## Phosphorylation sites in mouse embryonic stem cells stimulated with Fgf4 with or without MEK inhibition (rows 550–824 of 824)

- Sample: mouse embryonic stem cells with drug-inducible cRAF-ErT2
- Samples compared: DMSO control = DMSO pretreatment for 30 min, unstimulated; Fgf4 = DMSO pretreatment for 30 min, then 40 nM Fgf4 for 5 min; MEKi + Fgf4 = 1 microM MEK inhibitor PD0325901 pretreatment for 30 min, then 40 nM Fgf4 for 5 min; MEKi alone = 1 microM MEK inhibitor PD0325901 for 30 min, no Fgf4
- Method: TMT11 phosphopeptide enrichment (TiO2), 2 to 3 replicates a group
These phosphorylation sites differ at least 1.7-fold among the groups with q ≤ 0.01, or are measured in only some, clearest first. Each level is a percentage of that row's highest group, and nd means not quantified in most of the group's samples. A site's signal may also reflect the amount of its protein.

gene	site	protein_id	DMSO control	Fgf4	MEKi + Fgf4	MEKi alone
Zc3h13	T263 and/or S265	E9Q784	100	79	56	64
RRAD	S210	P55042	100	73	65	47
Pcif1	S143 and/or S144	P59114	70	100	59	58
Ppfibp2	S328	O35711	64	100	55	61
Rbm27	S120	Q5SFM8	57	69	100	89
Raver1	T494	Q9CW46	70	100	52	57
Usp36	T577	B1AQJ2	100	73	68	46
Supt16h	S1023	Q920B9	66	100	50	48
Spp1	S62	P10923	100	65	55	61
Pkn2	S582	Q8BWW9	100	71	61	52
Ccdc174	S149	Q3U155	100	68	47	48
Rhbdf2	S83	Q80WQ6	78	100	50	57
RPS6	S240	P62753	57	82	100	87
Nucks1	S230	Q80XU3	57	74	100	99
Cep192	S1067	E9Q4Y4	100	74	54	68
Prr23a3	T21 and/or S25	Q9CWP9	50	73	100	96
PAF1	S394	Q8N7H5	100	61	47	59
Oxsr1	S359	Q6P9R2	100	85	69	50
Arhgap21	S875	Q6DFV3	100	91	54	67
Mycn	S353	P03966	57	75	100	93
Brpf1	S858	B2RRD7	51	80	100	82
Ep300	S12	B2RWS6	81	100	46	53
Ilf3	S482	Q9Z1X4	100	57	46	52
Alpk3	S1165 and/or S1169	Q924C5	100	77	53	60
Hirip3	S314	Q8BLH7	100	68	46	58
Mki67	T797	E9PVX6	100	55	48	47
Zc3h11a	S677	Q6NZF1	100	64	46	54
Cbl	S838	P22682	51	67	100	62
Dhx29	S511	Q6PGC1	100	67	48	64
H2AC25/H2AC4/H2AC7	T121	Q7L7L0	100	97	50	55
Nedd4l	S493	Q8CFI0	53	63	52	100
HSP90AB1/HSP90AB3P/HSP90AB2P	S532	P08238	50	78	100	98
RACGAP1	S154	Q9H0H5	100	79	57	62
Arhgap21	S1426	Q6DFV3	51	86	89	100
Iws1	S252	Q8C1D8	100	76	52	58
Bms1	T641	Q6PGF5	100	77	60	56
Osbp	S238	Q3B7Z2	48	74	100	98
Cdca2	S424	Q14B71	100	75	52	68
IntS13	S626	Q8QZV7	100	64	53	55
Med12	S699	A2AGH6	100	65	49	59
Ilf3	S486	Q9Z1X4	100	78	57	74
Pogz	T432	Q8BZH4	100	68	53	58
RACGAP1	S157	Q9H0H5	100	77	56	59
Tiam1	S1506	Q60610	100	84	57	72
Znhit3	S76	Q9CQK1	100	70	55	66
Washc2	S798	Q6PGL7	91	100	54	53
Thumpd1	S88	Q99J36	51	58	100	75
Nop56	T520	Q9D6Z1	100	76	57	64
Pkp4	S514	Q68FH0	100	75	52	57
Med1	S1000	Q925J9	50	88	100	81
Sptbn1	S2163	Q62261	47	59	100	69
Ahnak	S780	E9Q616	100	71	53	57
Nusap1	T294	Q9ERH4	100	98	52	64
Champ1	S272	Q8K327	100	75	52	59
Ess2	T413	O70279	52	72	100	51
Iws1	S309	Q8C1D8	53	58	100	73
Smarca4	S695	Q3TKT4	55	78	100	87
Top2b	S1444	Q64511	100	75	50	68
Znf638	S881	Q61464	55	77	100	96
Ncbp3	S495	Q8BZR9	55	60	100	78
Ints1	S104	Q6P4S8	100	70	51	56
Svil	S220	Q8K4L3	67	100	65	57
Adnp	S408	Q9Z103	100	73	51	56
Srek1	S465	Q8BZX4	52	60	100	82
Nsfl1c	S114	Q9CZ44	100	73	54	52
Ahnak	S5633	E9Q616	70	100	46	53
Zc3h13	S242	E9Q784	56	73	100	98
Taf1	S1690	Q80UV9	80	98	100	57
Cep170	S829	Q6A065	100	55	48	52
Mcm10	S282	Q0VBD2	100	72	53	70
Srrm2	T955	Q8BTI8	100	82	61	54
Atf2	Y411	P16951	100	69	56	51
Gprasp1	S639	Q5U4C1	79	100	56	63
Lire1	S20	P11260	100	56	48	55
Add3/Add1/Add2	S693	Q9QYB5	49	84	100	89
Ccar2	S612	Q8VDP4	100	72	49	59
Cep120	S404	Q7TSG1	100	75	53	61
Nop9	S632	Q8BMC4	62	100	55	52
Ahctf1	S1214	Q8CJF7	50	68	100	68
Usp48	T907	Q3V0C5	100	76	50	56
Map2k2	T395	Q63932	55	77	100	87
Gtf2i	S988	Q9ESZ8	100	68	48	59
Epb41l4a	S464	P52963	56	76	100	82
Trip12	S75	G5E870	56	62	100	79
Mark3/Mark2/Mark4/…	S215	Q03141	100	78	53	62
Srrm2	S762	Q8BTI8	48	53	64	100
Sf3a1	S357	Q8K4Z5	100	70	54	62
GAN	Y61 and/or S69	Q9H2C0	47	80	100	90
Zranb2	S181	Q9R020	100	87	52	65
Rif1	T2193	Q6PR54	53	75	100	81
RPL23A	T42	P62750	100	79	72	47
Wnk3	S47	Q80XP9	93	56	76	100
Nol8	S1063 and/or S1064 and/or S1065	Q3UHX0	100	65	53	59
RPL13	S106	P26373	54	67	100	74
Scaf11	S857	E9PZM7	100	73	66	54
Hcfc1	S666	Q61191	100	71	60	54
Atrx	S912	Q61687	100	72	54	62
Ska3	T189	Q8C263	54	75	100	83
Rif1	S779	Q6PR54	53	67	84	100
Cwc22	S768	Q8C5N3	50	60	73	100
Pacsin2	S313	Q9WVE8	57	65	100	91
Hmga1	S36	P17095	100	72	53	63
Npm1	Y67	Q61937	100	74	55	62
Eif3c	S178 and/or S181 and/or S182	Q8R1B4	49	87	100	96
Cdyl	S211	Q9WTK2	100	61	50	56
Ppp1r10	S545	Q80W00	100	79	53	62
Tsc2	S1412	Q61037	100	76	57	70
Shroom3	S926	Q9QXN0	57	82	100	91
Casp8ap2	S1363	Q9WUF3	66	100	70	52
Brwd1	S1902	Q921C3	51	86	95	100
Ercc6	S482 and/or S485	F8VPZ5	100	84	55	70
Prrc2c	T387	Q3TLH4	54	79	93	100
Hnrnpul2	S226	Q00PI9	100	61	55	63
Cdk12	S332	Q14AX6	100	72	66	53
Htatsf1	S679	Q8BGC0	100	73	51	60
Znf263	S155	Q8CF60	100	69	56	55
Arhgap35	S1176	Q91YM2	91	100	56	62
Thoc2	S1364	B1AZI6	100	71	51	64
Tlk1	S133	Q8C0V0	57	75	100	54
Ppil4	S374	Q9CXG3	73	100	85	48
Nefh	S529	P19246	53	82	100	97
Skt	S1796	A2AQ25	95	100	55	70
Tfip11	S96 and/or S99	Q9ERA6	100	60	50	52
H3-3A/H3-5/H3C1/…	S58	P84243	100	73	53	64
Prrc2c	S102	Q3TLH4	100	66	50	59
Cic	T2310	Q924A2	100	90	56	64
Cfdp1	S66	O88271	100	80	50	58
Atad2	S893	Q8CDM1	56	76	100	88
Yeats2	T126	Q3TUF7	55	60	100	73
Hdac5	S600	Q9Z2V6	100	71	55	64
Itsn1	S988	Q9Z0R4	100	58	49	54
Arhgap21	S1704	Q6DFV3	78	51	91	100
Tbc1d1	S489	Q60949	57	100	59	60
Knop1	T141	Q9Z2Q2	52	80	100	93
Ezh2	S412	Q61188	100	59	56	74
Iws1	S384	Q8C1D8	100	71	54	64
Fan1	S7	Q69ZT1	56	67	100	89
FLNA	S2284	P21333	53	60	100	70
Ddx21	T247	Q9JIK5	54	78	100	88
Iws1	S321	Q8C1D8	52	76	100	75
Limk2	S297	O54785	100	88	56	58
Fbxl3	S8 and/or T17	Q8C4V4	100	72	53	63
Scaf11	S841	E9PZM7	100	57	52	51
Tpr	T2205	F6ZDS4	69	100	57	53
Incenp	T388	Q9WU62	100	71	52	60
Bod1l	S2778 and/or S2779	E9Q6J5	100	79	56	67
Nfx1	S81	B1AY10	100	81	57	60
Map1a	S1159 and/or T1162	Q9QYR6	100	96	56	65
Zranb2	S288	Q9R020	50	68	100	77
Dlgap5	S598	Q8K4R9	50	62	58	100
Tut1	S333	Q8R3F9	100	77	55	64
Mycbp2	S178 and/or S181 and/or S183	Q7TPH6	54	73	95	100
Srsf4	S403	Q8VE97	100	76	54	63
Rfc1	S516	P35601	100	60	50	54
Zfp646	S1409	Q6NV66	100	70	52	62
Champ1	S276	Q8K327	100	73	57	66
Smarcad1	S223	Q04692	100	83	53	76
Mybbp1a	S1253	Q7TPV4	57	60	100	90
Afdn	S1801	Q9QZQ1	67	100	73	56
Rif1	S2194	Q6PR54	54	75	100	83
Utf1	S54	Q6J1H4	55	65	100	75
Nucks1	S54	Q80XU3	56	58	100	68
Kin	S8	Q8K339	100	78	55	66
Atn1	S81	O35126	56	75	88	100
Slu7	S514	Q8BHJ9	55	66	100	92
Zc3hc1	S328	Q80YV2	53	87	100	99
Vps50	S498	Q8CI71	100	77	56	68
Psip1	T159	Q99JF8	51	79	100	87
Mtbp	S633	Q8BJS8	100	79	57	61
Numbl/Marf1	S48	O08919	58	79	100	71
Dtl	S678	Q3TLR7	100	76	56	58
Vps50	S494	Q8CI71	100	75	56	67
Znf518b	S315	B2RRE4	100	80	57	66
Tjp1	S617	P39447	55	64	100	90
CHD4	S319	Q14839	56	58	95	100
Prrc2c	S610	Q3TLH4	100	89	56	63
Ubxn1	S188	Q922Y1	58	77	100	81
RBM8A	S56	Q9Y5S9	100	72	53	64
Ttc28	S2073	Q80XJ3	100	69	53	58
Tdrp	S62	Q8C5P7	100	58	50	64
Prrc2c	S613	Q3TLH4	100	82	55	62
Alkbh5	Y72	Q3TSG4	100	72	57	65
Nasp	S483	Q99MD9	100	78	56	64
Apc	S2791	Q61315	61	54	100	73
Nucks1	S113	Q80XU3	100	67	56	63
Wiz	S1370	O88286	100	75	53	59
Msmo1	T274	Q9CRA4	100	91	57	77
Trip12	S1063	G5E870	100	85	53	62
Rictor	S1173	Q6QI06	56	67	100	89
Zdhhc5	S429	Q8VDZ4	53	94	100	78
Pdzd8	S532	B9EJ80	100	61	50	54
Zc3h13	S1305	E9Q784	100	82	55	60
Dnttip2	S512	Q8R2M2	100	70	58	67
Supt16h	S982	Q920B9	100	75	57	64
Macf1	S3889	Q9QXZ0	56	68	100	79
Kif18b	S725	Q6PFD6	100	70	56	56
BTG1	T158	P62324	100	84	51	66
Dpf2	T248	Q61103	100	63	53	68
Champ1	T263	Q8K327	100	80	56	70
Sltm	S311	Q8CH25	100	80	55	63
Usp6nl	S433	Q80XC3	54	70	100	86
Rcor2	S213	Q8C796	100	68	62	55
Ralgapa1	S859	Q6GYP7	53	56	100	63
Nucks1	T202	Q80XU3	100	70	52	57
Rbm17	T71	Q8JZX4	100	71	57	60
Pnisr	S321	A2AJT4	53	98	97	100
Npat	T1264	Q8BMA5	53	65	100	70
Sec31a	S526	Q3UPL0	56	72	71	100
Afdn	S1795	Q9QZQ1	59	100	79	57
Pikfyve	S1753	Q9Z1T6	100	57	52	60
Zfp646	S1412	Q6NV66	100	74	55	67
Rif1	S1733	Q6PR54	56	100	99	89
Znf12	S441	Q7TSI0	56	58	70	100
Nup35	T307	Q8R4R6	100	78	56	60
Cdk11b	S47	P24788	100	68	53	64
Pex14	S282	Q9R0A0	100	66	54	63
Tacc2	T516	Q9JJG0	57	100	80	59
Znf385a	S160	Q8VD12	100	75	52	65
Med12	S701	A2AGH6	100	69	55	66
Prr14	S29	Q7TPN9	100	69	56	57
Prpf38b	S470	Q80SY5	54	75	100	77
Phf14	S291	Q9D4H9	100	62	53	59
Eif4b	S433	Q8BGD9	54	90	93	100
Nifk	T299	Q91VE6	100	63	51	63
Nucks1	S204	Q80XU3	100	75	53	57
Nkapd1	S138	E9PUQ3	100	66	56	65
Nucks1	S214	Q80XU3	100	65	56	54
Jpt1	S87	P97825	100	88	56	56
Rcor2	S202	Q8C796	100	72	55	59
Hmces	S321	Q8R1M0	53	79	98	100
Hirip3	S328	Q8BLH7	100	81	56	73
OGT	S1045	O15294	100	63	53	58
Map1a	S319 and/or S322	Q9QYR6	93	56	79	100
Iws1	S263	Q8C1D8	100	71	57	68
Ticrr	T845	Q8BQ33	57	55	100	66
Mybbp1a	T1212	Q7TPV4	54	90	95	100
Kdm5b	S1384	Q80Y84	100	62	53	64
Rbmxl2	S234	Q9DAE2	100	89	83	57
Poldip3	S368	Q8BG81	100	64	57	60
Cdk12	S331	Q14AX6	100	66	64	57
Ranbp2	S1830	Q9ERU9	57	89	100	91
Prrc2a	S2	Q7TSC1	64	57	80	100
Hirip3	S331	Q8BLH7	100	81	57	74
Purb	S6	O35295	57	68	69	100
Gtf2f1	S385	Q3THK3	66	58	57	100
Hirip3	S160	Q8BLH7	53	88	100	95
Pcm1	S1729	Q9R0L6	100	73	57	67
Rbm28	S231 and/or S239	Q8CGC6	55	76	100	79
Nsfl1c	S140	Q9CZ44	100	74	56	63
Hltf	T366	Q6PCN7	57	57	100	68
Enah	T359	Q03173	100	65	55	62
Prp4k	S278	Q61136	100	64	62	57
Kif13a	S1650	Q9EQW7	90	100	57	64
Nasp	S227	Q99MD9	100	70	57	76
Pole	T1948	Q9WVF7	100	66	57	64
Hnrnpc	S247	Q9Z204	100	68	57	60
Sgpp1	S101	Q9JI99	100	72	59	54
Mfap1b/Mfap1a	S80	C0HKD9	100	73	57	76
Mepce	T188	Q8K3A9	100	71	61	56
Senp6	S41	Q6P7W0	100	82	56	68
WDR82	S6	Q6UXN9	100	87	56	68
Mdm1	T402	Q9D067	100	85	57	62
Golm1	S319	Q91XA2	100	76	62	56
Suco	S1077	Q8C341	100	75	55	64
Kdm7a	S634	Q3UWM4	100	70	56	64
Atrx	S1089	Q61687	57	86	97	100
Rbm14	S604	Q8C2Q3	100	55	84	96
Tgif2	S153	Q8C0Y1	100	77	56	56
Dido1	S1199	Q8C9B9	100	79	57	71
Ticrr	S599	Q8BQ33	58	65	100	89
Ddx10	S803 and/or S804 and/or S809	Q80Y44	100	75	56	64
Fxr1	T398	Q61584	56	86	100	82
ANO10	T185 and/or Y187 and/or T188	Q9NW15	100	79	58	73
Brd2	S747	Q7JJ13	100	71	57	69
Matr3	S630	Q8K310	57	86	100	91